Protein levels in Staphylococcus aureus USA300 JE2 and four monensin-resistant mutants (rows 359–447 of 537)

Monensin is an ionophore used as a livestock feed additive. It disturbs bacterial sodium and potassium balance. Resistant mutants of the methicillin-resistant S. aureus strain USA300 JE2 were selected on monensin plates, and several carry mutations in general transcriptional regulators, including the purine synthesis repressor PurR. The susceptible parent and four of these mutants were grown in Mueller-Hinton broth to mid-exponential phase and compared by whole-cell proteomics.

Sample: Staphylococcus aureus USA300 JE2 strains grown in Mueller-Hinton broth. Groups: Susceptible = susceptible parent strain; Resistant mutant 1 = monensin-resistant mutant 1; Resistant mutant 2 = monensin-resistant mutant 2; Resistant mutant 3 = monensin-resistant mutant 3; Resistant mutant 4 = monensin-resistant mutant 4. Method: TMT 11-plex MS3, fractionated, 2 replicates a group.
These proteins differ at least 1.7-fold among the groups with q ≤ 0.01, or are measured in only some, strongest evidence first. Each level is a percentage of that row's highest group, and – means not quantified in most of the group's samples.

- pyrB, Aspartate carbamoyltransferase catalytic subunit | Susceptible = 51, Resistant mutant 1 = 53, Resistant mutant 2 = 89, Resistant mutant 3 = 85, Resistant mutant 4 = 100
- SAOUHSC_02150, Thioredoxin family protein | Susceptible = 100, Resistant mutant 1 = 83, Resistant mutant 2 = 56, Resistant mutant 3 = 49, Resistant mutant 4 = 57
- SAOUHSC_02737, Epimerase/dehydratase, putative | Susceptible = 74, Resistant mutant 1 = 100, Resistant mutant 2 = 54, Resistant mutant 3 = 55, Resistant mutant 4 = 51
- SAOUHSC_00688, Cytokinin riboside 5'-monophosphate phosphoribohydrolase | Susceptible = 84, Resistant mutant 1 = 76, Resistant mutant 2 = 46, Resistant mutant 3 = 100, Resistant mutant 4 = 46
- SAOUHSC_00085, Uncharacterized protein | Susceptible = 66, Resistant mutant 1 = 100, Resistant mutant 2 = 49, Resistant mutant 3 = 49, Resistant mutant 4 = 52
- hisS, Histidine--tRNA ligase | Susceptible = 50, Resistant mutant 1 = 58, Resistant mutant 2 = 100, Resistant mutant 3 = 64, Resistant mutant 4 = 68
- SAOUHSC_00211, IU_nuc_hydro domain-containing protein | Susceptible = 50, Resistant mutant 1 = 87, Resistant mutant 2 = 85, Resistant mutant 3 = 100, Resistant mutant 4 = 93
- SAOUHSC_02636, Transcriptional regulator, MarR family | Susceptible = 72, Resistant mutant 1 = 77, Resistant mutant 2 = 55, Resistant mutant 3 = 100, Resistant mutant 4 = 49
- mraZ, Transcriptional regulator MraZ | Susceptible = 100, Resistant mutant 1 = 77, Resistant mutant 2 = 62, Resistant mutant 3 = 49, Resistant mutant 4 = 60
- SAOUHSC_02605, M20_dimer domain-containing protein | Susceptible = 100, Resistant mutant 1 = 78, Resistant mutant 2 = 48, Resistant mutant 3 = 83, Resistant mutant 4 = 49
- SAOUHSC_02152, ABC transporter, ATP-binding protein, putative | Susceptible = 100, Resistant mutant 1 = 74, Resistant mutant 2 = 52, Resistant mutant 3 = 52, Resistant mutant 4 = 59
- SAOUHSC_01601, Alpha-amylase | Susceptible = 44, Resistant mutant 1 = 71, Resistant mutant 2 = 100, Resistant mutant 3 = 47, Resistant mutant 4 = 63
- mqo, Probable malate:quinone oxidoreductase | Susceptible = 52, Resistant mutant 1 = 60, Resistant mutant 2 = 99, Resistant mutant 3 = 80, Resistant mutant 4 = 100
- floA, Flotillin-like protein FloA | Susceptible = 64, Resistant mutant 1 = 59, Resistant mutant 2 = 100, Resistant mutant 3 = 52, Resistant mutant 4 = 92
- SAOUHSC_00729, ABC transporter, ATP-binding protein | Susceptible = 83, Resistant mutant 1 = 100, Resistant mutant 2 = 47, Resistant mutant 3 = 69, Resistant mutant 4 = 56
- pyrR, Bifunctional protein PyrR | Susceptible = 63, Resistant mutant 1 = 52, Resistant mutant 2 = 91, Resistant mutant 3 = 73, Resistant mutant 4 = 100
- scdA, Iron-sulfur cluster repair protein ScdA | Susceptible = 49, Resistant mutant 1 = 51, Resistant mutant 2 = 58, Resistant mutant 3 = 100, Resistant mutant 4 = 60
- SAOUHSC_02090, Conserved hypothetical phage protein | Susceptible = 49, Resistant mutant 1 = 61, Resistant mutant 2 = 85, Resistant mutant 3 = 100, Resistant mutant 4 = 81
- SAOUHSC_00748, ABC transporter domain-containing protein | Susceptible = 43, Resistant mutant 1 = 57, Resistant mutant 2 = 67, Resistant mutant 3 = 100, Resistant mutant 4 = 62
- SAOUHSC_00408, Uncharacterized protein | Susceptible = 74, Resistant mutant 1 = 100, Resistant mutant 2 = 54, Resistant mutant 3 = 48, Resistant mutant 4 = 62
- SAOUHSC_00345, Cytosolic protein | Susceptible = 50, Resistant mutant 1 = 90, Resistant mutant 2 = 80, Resistant mutant 3 = 100, Resistant mutant 4 = 76
- pstB, Phosphate import ATP-binding protein PstB | Susceptible = 100, Resistant mutant 1 = 75, Resistant mutant 2 = 46, Resistant mutant 3 = 76, Resistant mutant 4 = 62
- SAOUHSC_02713, Aminotran_1_2 domain-containing protein | Susceptible = 57, Resistant mutant 1 = 47, Resistant mutant 2 = 96, Resistant mutant 3 = 61, Resistant mutant 4 = 100
- aspS, Aspartate--tRNA ligase | Susceptible = 52, Resistant mutant 1 = 56, Resistant mutant 2 = 100, Resistant mutant 3 = 68, Resistant mutant 4 = 65
- SAOUHSC_00137, ABC transporter substrate-binding protein | Susceptible = 97, Resistant mutant 1 = 100, Resistant mutant 2 = 53, Resistant mutant 3 = 79, Resistant mutant 4 = 64
- hisF, Multifunctional fusion protein | Susceptible = 100, Resistant mutant 1 = 57, Resistant mutant 2 = 59, Resistant mutant 3 = 57, Resistant mutant 4 = 50
- SAOUHSC_00875, Pyr_redox_2 domain-containing protein | Susceptible = 53, Resistant mutant 1 = 96, Resistant mutant 2 = 100, Resistant mutant 3 = 76, Resistant mutant 4 = 90
- SAOUHSC_00251, ABC-2 type transporter transmembrane domain-containing protein | Susceptible = 68, Resistant mutant 1 = 100, Resistant mutant 2 = 100, Resistant mutant 3 = 53, Resistant mutant 4 = 76
- SAOUHSC_01384, Phosphate-specific transport system accessory protein PhoU | Susceptible = 100, Resistant mutant 1 = 84, Resistant mutant 2 = 54, Resistant mutant 3 = 86, Resistant mutant 4 = 41
- SAOUHSC_02976, Mannose-6-phosphate isomerase | Susceptible = 53, Resistant mutant 1 = 61, Resistant mutant 2 = 100, Resistant mutant 3 = 50, Resistant mutant 4 = 50
- SAOUHSC_00320, FMN-dependent NADPH-azoreductase | Susceptible = 91, Resistant mutant 1 = 80, Resistant mutant 2 = 56, Resistant mutant 3 = 100, Resistant mutant 4 = 51
- katA, Catalase | Susceptible = 100, Resistant mutant 1 = 75, Resistant mutant 2 = 52, Resistant mutant 3 = 65, Resistant mutant 4 = 54
- SAOUHSC_02248, N-acetyltransferase domain-containing protein | Susceptible = 71, Resistant mutant 1 = 75, Resistant mutant 2 = 56, Resistant mutant 3 = 100, Resistant mutant 4 = 51
- essB, Type VII secretion system protein EssB | Susceptible = 99, Resistant mutant 1 = 100, Resistant mutant 2 = 58, Resistant mutant 3 = 45, Resistant mutant 4 = 63
- SAOUHSC_00035, Rhodanese domain-containing protein | Susceptible = 48, Resistant mutant 1 = 90, Resistant mutant 2 = 73, Resistant mutant 3 = 100, Resistant mutant 4 = 69
- azoR, FMN-dependent NADH:quinone oxidoreductase | Susceptible = 93, Resistant mutant 1 = 63, Resistant mutant 2 = 100, Resistant mutant 3 = 54, Resistant mutant 4 = 92
- SAOUHSC_01064, Pyruvate carboxylase | Susceptible = 65, Resistant mutant 1 = 52, Resistant mutant 2 = 87, Resistant mutant 3 = 53, Resistant mutant 4 = 100
- esxA, Type VII secretion system extracellular protein A | Susceptible = 83, Resistant mutant 1 = 100, Resistant mutant 2 = 52, Resistant mutant 3 = 51, Resistant mutant 4 = 52
- isdE, High-affinity heme uptake system protein IsdE | Susceptible = 53, Resistant mutant 1 = 54, Resistant mutant 2 = 82, Resistant mutant 3 = 57, Resistant mutant 4 = 100
- sarS, HTH-type transcriptional regulator SarS | Susceptible = 64, Resistant mutant 1 = 61, Resistant mutant 2 = 99, Resistant mutant 3 = 100, Resistant mutant 4 = 52
- SAOUHSC_00922, DUF3899 domain-containing protein | Susceptible = 100, Resistant mutant 1 = 74, Resistant mutant 2 = 47, Resistant mutant 3 = 71, Resistant mutant 4 = 47
- SAOUHSC_00880, Na+/H+ antiporter family protein | Susceptible = 100, Resistant mutant 1 = 59, Resistant mutant 2 = 95, Resistant mutant 3 = 54, Resistant mutant 4 = 66
- SAOUHSC_01583, Conserved hypothetical phage protein | Susceptible = 77, Resistant mutant 1 = 100, Resistant mutant 2 = 65, Resistant mutant 3 = 53, Resistant mutant 4 = 83
- SAOUHSC_00153, Indolepyruvate decarboxylase, putative | Susceptible = 55, Resistant mutant 1 = 55, Resistant mutant 2 = 100, Resistant mutant 3 = 58, Resistant mutant 4 = 86
- ilvA, L-threonine dehydratase biosynthetic IlvA | Susceptible = 100, Resistant mutant 1 = 71, Resistant mutant 2 = 45, Resistant mutant 3 = 50, Resistant mutant 4 = 40
- SAOUHSC_02145, Uncharacterized protein | Susceptible = 100, Resistant mutant 1 = 75, Resistant mutant 2 = 48, Resistant mutant 3 = 53, Resistant mutant 4 = 48
- pyrC, Dihydroorotase | Susceptible = 54, Resistant mutant 1 = 65, Resistant mutant 2 = 92, Resistant mutant 3 = 97, Resistant mutant 4 = 100
- SAOUHSC_02447, PKS_ER domain-containing protein | Susceptible = 100, Resistant mutant 1 = 99, Resistant mutant 2 = 60, Resistant mutant 3 = 82, Resistant mutant 4 = 55
- SAOUHSC_03019, ABC transporter, ATP-binding protein, putative | Susceptible = 100, Resistant mutant 1 = 73, Resistant mutant 2 = 48, Resistant mutant 3 = 58, Resistant mutant 4 = 47
- SAOUHSC_00297, MurR/RpiR family transcriptional regulator | Susceptible = 100, Resistant mutant 1 = 83, Resistant mutant 2 = 67, Resistant mutant 3 = 52, Resistant mutant 4 = 65
- rocA, 1-pyrroline-5-carboxylate dehydrogenase | Susceptible = 45, Resistant mutant 1 = 78, Resistant mutant 2 = 100, Resistant mutant 3 = 84, Resistant mutant 4 = 83
- SAOUHSC_01815, UPF0173 metal-dependent hydrolase SAOUHSC_01815 | Susceptible = 86, Resistant mutant 1 = 100, Resistant mutant 2 = 50, Resistant mutant 3 = 78, Resistant mutant 4 = 52
- SAOUHSC_00284, 5'-nucleotidase, lipoprotein e(P4) family | Susceptible = 43, Resistant mutant 1 = 55, Resistant mutant 2 = 75, Resistant mutant 3 = 83, Resistant mutant 4 = 100
- SAOUHSC_01274, Glycerol uptake operon antiterminator regulatory protein | Susceptible = 55, Resistant mutant 1 = 54, Resistant mutant 2 = 82, Resistant mutant 3 = 66, Resistant mutant 4 = 100
- SAOUHSC_02689, Activator of Hsp90 ATPase homologue 1/2-like C-terminal domain-containing protein | Susceptible = 100, Resistant mutant 1 = 93, Resistant mutant 2 = 55, Resistant mutant 3 = 68, Resistant mutant 4 = 55
- SAOUHSC_02912, 3-dmu-9_3-mt domain-containing protein | Susceptible = 100, Resistant mutant 1 = 75, Resistant mutant 2 = 45, Resistant mutant 3 = 49, Resistant mutant 4 = 40
- murG, UDP-N-acetylglucosamine--N-acetylmuramyl-(pentapeptide) pyrophosphoryl-undecaprenol N-acetylglucosamine transferase | Susceptible = 77, Resistant mutant 1 = 90, Resistant mutant 2 = 59, Resistant mutant 3 = 100, Resistant mutant 4 = 55
- SAOUHSC_00142, Formate dehydrogenase | Susceptible = 59, Resistant mutant 1 = 81, Resistant mutant 2 = 48, Resistant mutant 3 = 100, Resistant mutant 4 = 62
- SAOUHSC_00160, MurR/RpiR family transcriptional regulator | Susceptible = 54, Resistant mutant 1 = 38, Resistant mutant 2 = 77, Resistant mutant 3 = 49, Resistant mutant 4 = 100
- SAOUHSC_00371, YflT domain-containing protein | Susceptible = 94, Resistant mutant 1 = 100, Resistant mutant 2 = 62, Resistant mutant 3 = 82, Resistant mutant 4 = 52
- SAOUHSC_00422, Trans-sulfuration enzyme family protein, putative | Susceptible = 71, Resistant mutant 1 = 100, Resistant mutant 2 = 52, Resistant mutant 3 = 51, Resistant mutant 4 = 49
- SAOUHSC_00788, Gluconeogenesis factor | Susceptible = 87, Resistant mutant 1 = 72, Resistant mutant 2 = 65, Resistant mutant 3 = 100, Resistant mutant 4 = 50
- SAOUHSC_00253, Uncharacterized protein | Susceptible = 56, Resistant mutant 1 = 83, Resistant mutant 2 = 100, Resistant mutant 3 = 50, Resistant mutant 4 = 63
- SAOUHSC_01889, Riboflavin biosynthesis protein RibD | Susceptible = 52, Resistant mutant 1 = 53, Resistant mutant 2 = 80, Resistant mutant 3 = 86, Resistant mutant 4 = 100
- SAOUHSC_03030, Na(+)/dicarboxylate symporter | Susceptible = 55, Resistant mutant 1 = 70, Resistant mutant 2 = 100, Resistant mutant 3 = 82, Resistant mutant 4 = 99
- metE, 5-methyltetrahydropteroyltriglutamate--homocysteine methyltransferase | Susceptible = 100, Resistant mutant 1 = 64, Resistant mutant 2 = 49, Resistant mutant 3 = 55, Resistant mutant 4 = 49
- SAOUHSC_02096, YtxH domain-containing protein | Susceptible = 95, Resistant mutant 1 = 90, Resistant mutant 2 = 69, Resistant mutant 3 = 100, Resistant mutant 4 = 54
- SAOUHSC_01031, Cytochrome d ubiquinol oxidase, subunit I, putative | Susceptible = 66, Resistant mutant 1 = 100, Resistant mutant 2 = 92, Resistant mutant 3 = 56, Resistant mutant 4 = 51
- SAOUHSC_01326, AA_permease domain-containing protein | Susceptible = 100, Resistant mutant 1 = 57, Resistant mutant 2 = 57, Resistant mutant 3 = 56, Resistant mutant 4 = 62
- SAOUHSC_00452, Protein from nitrogen regulatory protein P-II (GLNB) family | Susceptible = 100, Resistant mutant 1 = 69, Resistant mutant 2 = 66, Resistant mutant 3 = 53, Resistant mutant 4 = 59
- truB, tRNA pseudouridine synthase B | Susceptible = 95, Resistant mutant 1 = 84, Resistant mutant 2 = 57, Resistant mutant 3 = 100, Resistant mutant 4 = 60
- lip2, Lipase 2 | Susceptible = 80, Resistant mutant 1 = 100, Resistant mutant 2 = 40, Resistant mutant 3 = 57, Resistant mutant 4 = 47
- SAOUHSC_01138, Uncharacterized N-acetyltransferase SAOUHSC_01138 | Susceptible = 54, Resistant mutant 1 = 100, Resistant mutant 2 = 75, Resistant mutant 3 = 83, Resistant mutant 4 = 77
- SAOUHSC_00190, GP-PDE domain-containing protein | Susceptible = 100, Resistant mutant 1 = 56, Resistant mutant 2 = 57, Resistant mutant 3 = 67, Resistant mutant 4 = 58
- SAOUHSC_01114, Fibrinogen-binding protein | Susceptible = 84, Resistant mutant 1 = 100, Resistant mutant 2 = 46, Resistant mutant 3 = 67, Resistant mutant 4 = 44
- SAOUHSC_01801, Isocitrate dehydrogenase | Susceptible = 54, Resistant mutant 1 = 100, Resistant mutant 2 = 80, Resistant mutant 3 = 66, Resistant mutant 4 = 75
- SAOUHSC_02620, DUF805 domain-containing protein | Susceptible = 71, Resistant mutant 1 = 96, Resistant mutant 2 = 68, Resistant mutant 3 = 51, Resistant mutant 4 = 100
- trmD, tRNA (guanine-N(1)-)-methyltransferase | Susceptible = 56, Resistant mutant 1 = 79, Resistant mutant 2 = 96, Resistant mutant 3 = 96, Resistant mutant 4 = 100
- SAOUHSC_00979, N-acetyltransferase domain-containing protein | Susceptible = 67, Resistant mutant 1 = 92, Resistant mutant 2 = 100, Resistant mutant 3 = 55, Resistant mutant 4 = 85
- SAOUHSC_01287, Glutamine synthetase | Susceptible = 57, Resistant mutant 1 = 63, Resistant mutant 2 = 100, Resistant mutant 3 = 85, Resistant mutant 4 = 99
- SAOUHSC_01888, Riboflavin synthase, alpha subunit | Susceptible = 53, Resistant mutant 1 = 67, Resistant mutant 2 = 90, Resistant mutant 3 = 93, Resistant mutant 4 = 100
- queC, 7-cyano-7-deazaguanine synthase | Susceptible = 37, Resistant mutant 1 = 47, Resistant mutant 2 = 64, Resistant mutant 3 = 53, Resistant mutant 4 = 100
- essD, Type VII secretion system protein EssD | Susceptible = 98, Resistant mutant 1 = 100, Resistant mutant 2 = 54, Resistant mutant 3 = 46, Resistant mutant 4 = 67
- SAOUHSC_00204, Flavohemoglobin | Susceptible = 56, Resistant mutant 1 = 70, Resistant mutant 2 = 92, Resistant mutant 3 = 100, Resistant mutant 4 = 89
- SAOUHSC_00370, Uncharacterized protein | Susceptible = 96, Resistant mutant 1 = 89, Resistant mutant 2 = 58, Resistant mutant 3 = 100, Resistant mutant 4 = 56
- SAOUHSC_01675, Iron transporter | Susceptible = 64, Resistant mutant 1 = 58, Resistant mutant 2 = 100, Resistant mutant 3 = 54, Resistant mutant 4 = 94
- SAOUHSC_01604, VOC domain-containing protein | Susceptible = 100, Resistant mutant 1 = 81, Resistant mutant 2 = 59, Resistant mutant 3 = 69, Resistant mutant 4 = 57
- SAOUHSC_02451, PTS system lactose-specific EIIA component | Susceptible = 68, Resistant mutant 1 = 64, Resistant mutant 2 = 47, Resistant mutant 3 = 63, Resistant mutant 4 = 100
- sbi, Immunoglobulin-binding protein Sbi | Susceptible = 40, Resistant mutant 1 = 86, Resistant mutant 2 = 100, Resistant mutant 3 = 68, Resistant mutant 4 = 66